Title: Serum metabolites in mice given antibiotics or plain water, then air or ozone (Mus musculus, positive-ion LC-MS)

Male C57BL/6J mice drank plain water or water containing ampicillin, neomycin, metronidazole and vancomycin for two weeks. This cocktail strips out most gut bacteria. The mice then breathed ambient air or 2 ppm ozone for three hours, and serum was collected a day later. Ozone is an airway irritant that triggers asthma, and the study asks which blood-borne metabolites might link gut microbes to the lung's response.

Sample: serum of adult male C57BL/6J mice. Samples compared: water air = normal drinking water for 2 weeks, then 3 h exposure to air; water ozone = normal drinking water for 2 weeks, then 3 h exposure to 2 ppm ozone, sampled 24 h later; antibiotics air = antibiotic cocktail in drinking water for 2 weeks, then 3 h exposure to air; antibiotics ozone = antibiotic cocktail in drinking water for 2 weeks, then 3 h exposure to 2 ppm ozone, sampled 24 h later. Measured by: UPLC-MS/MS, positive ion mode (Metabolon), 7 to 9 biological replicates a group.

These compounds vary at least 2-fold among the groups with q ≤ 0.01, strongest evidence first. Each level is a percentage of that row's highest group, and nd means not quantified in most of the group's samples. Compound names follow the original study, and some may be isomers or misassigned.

- Indolepropionic acid | water air = 100, water ozone = 16, antibiotics air = 1, antibiotics ozone = 2
- Methyl glucopyranoside | water air = 100, water ozone = 86, antibiotics air = 37, antibiotics ozone = 22
- GMP | water air = 40, water ozone = 2, antibiotics air = 50, antibiotics ozone = 100
- gamma-Glutamylglutamic acid | water air = 100, water ozone = 26, antibiotics air = 45, antibiotics ozone = 19
- 1-(3-Aminopropyl)-2-pyrrolidone | water air = 22, water ozone = 100, antibiotics air = 62, antibiotics ozone = 78
- 2-Oxindole-3-acetic acid | water air = 100, water ozone = 17, antibiotics air = 47, antibiotics ozone = 51
- N-Acetylglutamine | water air = 100, water ozone = 79, antibiotics air = 42, antibiotics ozone = 44
- gamma-Glutamylvaline | water air = 100, water ozone = 55, antibiotics air = 66, antibiotics ozone = 41
- Spermidine | water air = 19, water ozone = 100, antibiotics air = 43, antibiotics ozone = 44
- gamma-Glutamylglutamine | water air = 100, water ozone = 61, antibiotics air = 40, antibiotics ozone = 48
- gamma-Glutamylisoleucine (tentative) | water air = 100, water ozone = 52, antibiotics air = 66, antibiotics ozone = 40
- Daidzein | water air = 43, water ozone = 28, antibiotics air = 100, antibiotics ozone = 38
- 4-Acetamidobutanoic acid | water air = 50, water ozone = 35, antibiotics air = 100, antibiotics ozone = 54
- Indolelactic acid | water air = 49, water ozone = 49, antibiotics air = 100, antibiotics ozone = 66
- Phenylacetylglycine | water air = 70, water ozone = 100, antibiotics air = 29, antibiotics ozone = 75
- Ophthalmic acid | water air = 100, water ozone = 61, antibiotics air = 50, antibiotics ozone = 26
- Guanine | water air = 100, water ozone = 25, antibiotics air = 74, antibiotics ozone = 29
- Corticosterone | water air = 30, water ozone = 100, antibiotics air = 78, antibiotics ozone = 90
- gamma-Glutamylleucine | water air = 100, water ozone = 54, antibiotics air = 63, antibiotics ozone = 44
- Phenylpropionylglycine | water air = 41, water ozone = 100, antibiotics air = 22, antibiotics ozone = 25
- 4-Guanidinobutanoic acid | water air = 97, water ozone = 40, antibiotics air = 100, antibiotics ozone = 43
- N2-Acetyllysine | water air = 88, water ozone = 44, antibiotics air = 100, antibiotics ozone = 51
- Tiglylglycine | water air = 100, water ozone = 79, antibiotics air = 37, antibiotics ozone = 40
- gamma-Glutamyltyrosine | water air = 100, water ozone = 53, antibiotics air = 60, antibiotics ozone = 40
- CAR 18:1 | water air = 40, water ozone = 100, antibiotics air = 71, antibiotics ozone = 91
- Acisoga | water air = 45, water ozone = 82, antibiotics air = 100, antibiotics ozone = 89
- Imidazolepropionic acid | water air = 48, water ozone = 27, antibiotics air = 100, antibiotics ozone = 40
- N-Acetylasparagine | water air = 100, water ozone = 43, antibiotics air = 60, antibiotics ozone = 51
- CAR 18:2 (tentative) | water air = 39, water ozone = 96, antibiotics air = 68, antibiotics ozone = 100
- N-Acetylputrescine | water air = 53, water ozone = 39, antibiotics air = 100, antibiotics ozone = 42
- Dihydrothymine | water air = 100, water ozone = 44, antibiotics air = 97, antibiotics ozone = 52
- gamma-Glutamylmethionine | water air = 100, water ozone = 43, antibiotics air = 52, antibiotics ozone = 48
- N6-Succinyladenosine | water air = 71, water ozone = 43, antibiotics air = 100, antibiotics ozone = 43
- Trigonelline | water air = 100, water ozone = 45, antibiotics air = 71, antibiotics ozone = 54
- S-Methylcysteine | water air = 70, water ozone = 100, antibiotics air = 47, antibiotics ozone = 76
- Hydroxybutyrylcarnitine (tentative) | water air = 61, water ozone = 100, antibiotics air = 56, antibiotics ozone = 47
- Ergothioneine | water air = 48, water ozone = 56, antibiotics air = 100, antibiotics ozone = 71

Indolepropionic acid, a tryptophan product made only by gut bacteria, is nearly lost in both antibiotic groups and is also much lower after ozone in water-fed mice. Several gamma-glutamyl dipeptides and N-acetylglutamine peak in water-fed mice breathing air. Spermidine, a polyamine, peaks in water-fed mice after ozone.